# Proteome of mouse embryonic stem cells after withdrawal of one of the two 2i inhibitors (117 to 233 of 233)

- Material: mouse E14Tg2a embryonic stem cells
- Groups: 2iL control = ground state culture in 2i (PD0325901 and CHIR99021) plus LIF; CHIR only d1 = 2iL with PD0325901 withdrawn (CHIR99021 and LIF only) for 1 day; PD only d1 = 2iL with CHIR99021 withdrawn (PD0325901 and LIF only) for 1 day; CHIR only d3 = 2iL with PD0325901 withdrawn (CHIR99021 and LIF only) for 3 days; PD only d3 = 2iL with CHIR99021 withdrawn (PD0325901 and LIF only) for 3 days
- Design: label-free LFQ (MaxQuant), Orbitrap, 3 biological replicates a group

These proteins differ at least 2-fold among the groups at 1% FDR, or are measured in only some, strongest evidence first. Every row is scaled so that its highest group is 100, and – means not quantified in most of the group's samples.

Ralb: 2iL control = 66, CHIR only d1 = 44, PD only d1 = 91, CHIR only d3 = 48, PD only d3 = 100; Mtm1: 2iL control = 79, CHIR only d1 = 33, PD only d1 = 68, CHIR only d3 = 37, PD only d3 = 100; Csrp1: 2iL control = 88, CHIR only d1 = 64, PD only d1 = 80, CHIR only d3 = 37, PD only d3 = 100; Lrpap1: 2iL control = 82, CHIR only d1 = 46, PD only d1 = 91, CHIR only d3 = 29, PD only d3 = 100; Uck2: 2iL control = 85, CHIR only d1 = 66, PD only d1 = 100, CHIR only d3 = 48, PD only d3 = 82; Ctnnal1: 2iL control = 30, CHIR only d1 = 49, PD only d1 = 51, CHIR only d3 = –, PD only d3 = 100; Tdrp: 2iL control = 100, CHIR only d1 = 49, PD only d1 = 47, CHIR only d3 = 44, PD only d3 = 40; Dazl: 2iL control = 100, CHIR only d1 = 53, PD only d1 = 63, CHIR only d3 = 29, PD only d3 = 35; Dglucy: 2iL control = 54, CHIR only d1 = 31, PD only d1 = 82, CHIR only d3 = –, PD only d3 = 100; Cul7: 2iL control = 100, CHIR only d1 = 61, PD only d1 = 88, CHIR only d3 = 41, PD only d3 = 96; Clgn: 2iL control = 47, CHIR only d1 = 47, PD only d1 = 34, CHIR only d3 = 100, PD only d3 = 43; Uhrf1: 2iL control = 54, CHIR only d1 = 77, PD only d1 = 42, CHIR only d3 = 100, PD only d3 = 42; Sh3bp1: 2iL control = 100, CHIR only d1 = 65, PD only d1 = 92, CHIR only d3 = 37, PD only d3 = 52; Pgm1: 2iL control = 50, CHIR only d1 = 42, PD only d1 = 50, CHIR only d3 = 100, PD only d3 = 85; Iqgap1: 2iL control = 89, CHIR only d1 = 57, PD only d1 = 77, CHIR only d3 = 46, PD only d3 = 100; Flot1: 2iL control = 39, CHIR only d1 = 36, PD only d1 = 41, CHIR only d3 = 38, PD only d3 = 100; Itpk1: 2iL control = 36, CHIR only d1 = 100, PD only d1 = 48, CHIR only d3 = 90, PD only d3 = 40; Ddah1: 2iL control = 42, CHIR only d1 = 86, PD only d1 = 29, CHIR only d3 = 100, PD only d3 = –; Lire1: 2iL control = 66, CHIR only d1 = 69, PD only d1 = 100, CHIR only d3 = 45, PD only d3 = 51; Lrp2: 2iL control = 42, CHIR only d1 = 69, PD only d1 = 100, CHIR only d3 = 39, PD only d3 = 84; Xpot: 2iL control = 71, CHIR only d1 = 76, PD only d1 = 57, CHIR only d3 = 100, PD only d3 = 48; Akr1b1: 2iL control = 63, CHIR only d1 = 100, PD only d1 = 62, CHIR only d3 = 87, PD only d3 = 48; Pfkp: 2iL control = 59, CHIR only d1 = 66, PD only d1 = 47, CHIR only d3 = 100, PD only d3 = 62; Tcea3: 2iL control = 55, CHIR only d1 = 87, PD only d1 = 53, CHIR only d3 = 100, PD only d3 = 39; Chmp4c: 2iL control = 83, CHIR only d1 = 64, PD only d1 = 100, CHIR only d3 = 34, PD only d3 = 90; Vim: 2iL control = 66, CHIR only d1 = 100, PD only d1 = 70, CHIR only d3 = 69, PD only d3 = 41; Atp1b1: 2iL control = 100, CHIR only d1 = 73, PD only d1 = 96, CHIR only d3 = 49, PD only d3 = 92.
Slc12a2: 2iL control = 81, CHIR only d1 = 60, PD only d1 = 100, CHIR only d3 = 34, PD only d3 = 72; Mtco2: 2iL control = 100, CHIR only d1 = 94, PD only d1 = 90, CHIR only d3 = 44, PD only d3 = 54; Erf: 2iL control = 57, CHIR only d1 = 100, PD only d1 = –, CHIR only d3 = 52, PD only d3 = 31; Aldoc: 2iL control = 53, CHIR only d1 = 60, PD only d1 = 42, CHIR only d3 = 100, PD only d3 = 99; Plekha2: 2iL control = 57, CHIR only d1 = 44, PD only d1 = 60, CHIR only d3 = 44, PD only d3 = 100; Ptk7: 2iL control = 91, CHIR only d1 = 100, PD only d1 = 86, CHIR only d3 = 50, PD only d3 = 79; Cdca7: 2iL control = 48, CHIR only d1 = 100, PD only d1 = 79, CHIR only d3 = 39, PD only d3 = 41; Znf512: 2iL control = 41, CHIR only d1 = 75, PD only d1 = 52, CHIR only d3 = 100, PD only d3 = 52; Gpa33: 2iL control = 39, CHIR only d1 = 85, PD only d1 = 67, CHIR only d3 = 100, PD only d3 = 69; Galnt7: 2iL control = 83, CHIR only d1 = 50, PD only d1 = 82, CHIR only d3 = 49, PD only d3 = 100; Nusap1: 2iL control = 76, CHIR only d1 = 48, PD only d1 = 70, CHIR only d3 = 35, PD only d3 = 100; Emb: 2iL control = 32, CHIR only d1 = 59, PD only d1 = 60, CHIR only d3 = 42, PD only d3 = 100; Aamp: 2iL control = 52, CHIR only d1 = 100, PD only d1 = 61, CHIR only d3 = 53, PD only d3 = 36; Cmss1: 2iL control = 44, CHIR only d1 = 74, PD only d1 = 53, CHIR only d3 = 100, PD only d3 = 37; Nanog: 2iL control = 100, CHIR only d1 = 42, PD only d1 = 66, CHIR only d3 = 47, PD only d3 = 85; Morc1: 2iL control = 57, CHIR only d1 = 100, PD only d1 = 73, CHIR only d3 = 96, PD only d3 = 44; Lypla1: 2iL control = 66, CHIR only d1 = 49, PD only d1 = 100, CHIR only d3 = 55, PD only d3 = 98; Dcxr: 2iL control = 44, CHIR only d1 = 36, PD only d1 = 47, CHIR only d3 = 44, PD only d3 = 100; Prc1: 2iL control = 93, CHIR only d1 = 52, PD only d1 = 87, CHIR only d3 = 47, PD only d3 = 100; Tet2: 2iL control = 100, CHIR only d1 = 56, PD only d1 = 49, CHIR only d3 = –, PD only d3 = 42; Dna2: 2iL control = 100, CHIR only d1 = 84, PD only d1 = 77, CHIR only d3 = 37, PD only d3 = 64; Ube3c: 2iL control = 47, CHIR only d1 = 62, PD only d1 = 52, CHIR only d3 = 100, PD only d3 = 63; Adat2: 2iL control = 60, CHIR only d1 = 100, PD only d1 = 41, CHIR only d3 = 93, PD only d3 = 34; Gstm2: 2iL control = 77, CHIR only d1 = 65, PD only d1 = 74, CHIR only d3 = 45, PD only d3 = 100; Mthfd2: 2iL control = 63, CHIR only d1 = 48, PD only d1 = 50, CHIR only d3 = 100, PD only d3 = 96; Cdc34: 2iL control = 78, CHIR only d1 = 83, PD only d1 = 100, CHIR only d3 = 46, PD only d3 = 55; Bst2: 2iL control = 66, CHIR only d1 = 66, PD only d1 = 36, CHIR only d3 = 100, PD only d3 = 97.
Serpinh1: 2iL control = 61, CHIR only d1 = 50, PD only d1 = 41, CHIR only d3 = 100, PD only d3 = 89; Cobl: 2iL control = 88, CHIR only d1 = 100, PD only d1 = 62, CHIR only d3 = 51, PD only d3 = 38; Plec: 2iL control = 47, CHIR only d1 = 100, PD only d1 = 53, CHIR only d3 = 70, PD only d3 = 62; Camk2g: 2iL control = 48, CHIR only d1 = –, PD only d1 = 40, CHIR only d3 = 100, PD only d3 = 46; Fryl: 2iL control = 100, CHIR only d1 = 57, PD only d1 = 97, CHIR only d3 = 40, PD only d3 = 81; Crabp1: 2iL control = 38, CHIR only d1 = 66, PD only d1 = 50, CHIR only d3 = 100, PD only d3 = 48; Ube2s: 2iL control = 100, CHIR only d1 = 85, PD only d1 = 97, CHIR only d3 = 39, PD only d3 = 58; Asl: 2iL control = 82, CHIR only d1 = 39, PD only d1 = 58, CHIR only d3 = 61, PD only d3 = 100; Basp1: 2iL control = 48, CHIR only d1 = 80, PD only d1 = 68, CHIR only d3 = 100, PD only d3 = 92; Nr0b1: 2iL control = 56, CHIR only d1 = 100, PD only d1 = 64, CHIR only d3 = 93, PD only d3 = 48; Nid1: 2iL control = 100, CHIR only d1 = 44, PD only d1 = 90, CHIR only d3 = 40, PD only d3 = 95; Hip1: 2iL control = 95, CHIR only d1 = 50, PD only d1 = 93, CHIR only d3 = 42, PD only d3 = 100; Cbs: 2iL control = –, CHIR only d1 = 100, PD only d1 = 58, CHIR only d3 = 55, PD only d3 = 40; Hus1: 2iL control = 39, CHIR only d1 = 70, PD only d1 = 68, CHIR only d3 = 100, PD only d3 = 51; Sh3gl2: 2iL control = 59, CHIR only d1 = 100, PD only d1 = 65, CHIR only d3 = 61, PD only d3 = 40; Ulk1: 2iL control = 84, CHIR only d1 = 40, PD only d1 = 93, CHIR only d3 = 54, PD only d3 = 100; Kif23: 2iL control = 97, CHIR only d1 = 81, PD only d1 = 100, CHIR only d3 = 45, PD only d3 = 93; Tubb2b: 2iL control = 84, CHIR only d1 = 69, PD only d1 = 100, CHIR only d3 = 48, PD only d3 = 89; Nosip: 2iL control = 82, CHIR only d1 = 97, PD only d1 = 100, CHIR only d3 = 48, PD only d3 = 76; Dars2: 2iL control = 46, CHIR only d1 = 66, PD only d1 = 49, CHIR only d3 = 100, PD only d3 = 50; Aurka: 2iL control = 74, CHIR only d1 = 72, PD only d1 = 94, CHIR only d3 = 48, PD only d3 = 100; Pecr: 2iL control = 45, CHIR only d1 = 54, PD only d1 = 53, CHIR only d3 = 100, PD only d3 = 83; Dlgap4: 2iL control = 70, CHIR only d1 = 64, PD only d1 = 88, CHIR only d3 = 46, PD only d3 = 100; Ech1: 2iL control = 57, CHIR only d1 = 67, PD only d1 = 100, CHIR only d3 = 45, PD only d3 = 91; Tbcc: 2iL control = 90, CHIR only d1 = 66, PD only d1 = 91, CHIR only d3 = 43, PD only d3 = 100; Klhl22: 2iL control = 83, CHIR only d1 = 100, PD only d1 = 49, CHIR only d3 = 57, PD only d3 = 55; Gsk3a: 2iL control = 69, CHIR only d1 = 64, PD only d1 = 85, CHIR only d3 = 47, PD only d3 = 100.
Slc7a3: 2iL control = 49, CHIR only d1 = 91, PD only d1 = 69, CHIR only d3 = 100, PD only d3 = 67; Hmces: 2iL control = 45, CHIR only d1 = 100, PD only d1 = 50, CHIR only d3 = 75, PD only d3 = 44; Txndc9: 2iL control = 92, CHIR only d1 = 96, PD only d1 = 100, CHIR only d3 = 50, PD only d3 = 63; Nipsnap2: 2iL control = 47, CHIR only d1 = 45, PD only d1 = 66, CHIR only d3 = 48, PD only d3 = 100; Npl: 2iL control = 51, CHIR only d1 = 41, PD only d1 = 66, CHIR only d3 = 100, PD only d3 = 63; Stat2: 2iL control = 45, CHIR only d1 = 54, PD only d1 = 70, CHIR only d3 = 44, PD only d3 = 100; Obsl1: 2iL control = 56, CHIR only d1 = 77, PD only d1 = 100, CHIR only d3 = 42, PD only d3 = 88; Smtnl2: 2iL control = 100, CHIR only d1 = 70, PD only d1 = 47, CHIR only d3 = 47, PD only d3 = 52; Hnrnph3: 2iL control = 63, CHIR only d1 = 46, PD only d1 = 95, CHIR only d3 = 53, PD only d3 = 100; Ldha: 2iL control = 50, CHIR only d1 = 59, PD only d1 = 49, CHIR only d3 = 100, PD only d3 = 76; Fam3c: 2iL control = 100, CHIR only d1 = 75, PD only d1 = 95, CHIR only d3 = 42, PD only d3 = 99; Gpd1l: 2iL control = 41, CHIR only d1 = 47, PD only d1 = 74, CHIR only d3 = 65, PD only d3 = 100; Iqgap3: 2iL control = 100, CHIR only d1 = 54, PD only d1 = 80, CHIR only d3 = 43, PD only d3 = 70; Impdh1: 2iL control = 54, CHIR only d1 = 71, PD only d1 = 50, CHIR only d3 = 100, PD only d3 = 75; Gca: 2iL control = 100, CHIR only d1 = 50, PD only d1 = 80, CHIR only d3 = 62, PD only d3 = 87; Znf428: 2iL control = 81, CHIR only d1 = 100, PD only d1 = 86, CHIR only d3 = 46, PD only d3 = 69; Epcam: 2iL control = 43, CHIR only d1 = 90, PD only d1 = 62, CHIR only d3 = 100, PD only d3 = 84; Znf326: 2iL control = 100, CHIR only d1 = 68, PD only d1 = 83, CHIR only d3 = 43, PD only d3 = 78; Ptgfrn: 2iL control = 100, CHIR only d1 = 49, PD only d1 = 47, CHIR only d3 = 55, PD only d3 = 51; Atad5: 2iL control = 71, CHIR only d1 = 56, PD only d1 = 42, CHIR only d3 = 100, PD only d3 = 54; Galnt2: 2iL control = 75, CHIR only d1 = 45, PD only d1 = 100, CHIR only d3 = 48, PD only d3 = 86; Lancl2: 2iL control = 65, CHIR only d1 = 85, PD only d1 = 43, CHIR only d3 = 100, PD only d3 = 63; Mkln1: 2iL control = 100, CHIR only d1 = 78, PD only d1 = 85, CHIR only d3 = 49, PD only d3 = 62; Gltp: 2iL control = 84, CHIR only d1 = 60, PD only d1 = 77, CHIR only d3 = 47, PD only d3 = 100; Lmo7: 2iL control = 62, CHIR only d1 = 45, PD only d1 = 75, CHIR only d3 = –, PD only d3 = 100; Sfxn1: 2iL control = 62, CHIR only d1 = 75, PD only d1 = 49, CHIR only d3 = 100, PD only d3 = 64; Prps2: 2iL control = 48, CHIR only d1 = 88, PD only d1 = 56, CHIR only d3 = 100, PD only d3 = 73.
Hpcal1: 2iL control = 65, CHIR only d1 = 50, PD only d1 = 67, CHIR only d3 = 55, PD only d3 = 100; Znrd2: 2iL control = 63, CHIR only d1 = 100, PD only d1 = 68, CHIR only d3 = 81, PD only d3 = 49; Cox6b1: 2iL control = 100, CHIR only d1 = 80, PD only d1 = 77, CHIR only d3 = 46, PD only d3 = 49; Pnkd: 2iL control = 80, CHIR only d1 = 100, PD only d1 = 91, CHIR only d3 = –, PD only d3 = 47; Cdk17: 2iL control = 83, CHIR only d1 = 52, PD only d1 = 63, CHIR only d3 = 48, PD only d3 = 100; Brwd1: 2iL control = 100, CHIR only d1 = 54, PD only d1 = 75, CHIR only d3 = 49, PD only d3 = 69; Glipr2: 2iL control = 49, CHIR only d1 = 50, PD only d1 = 74, CHIR only d3 = 67, PD only d3 = 100; Myl12a: 2iL control = 75, CHIR only d1 = 73, PD only d1 = 92, CHIR only d3 = 49, PD only d3 = 100; Znf451: 2iL control = 50, CHIR only d1 = 89, PD only d1 = –, CHIR only d3 = 100, PD only d3 = 72.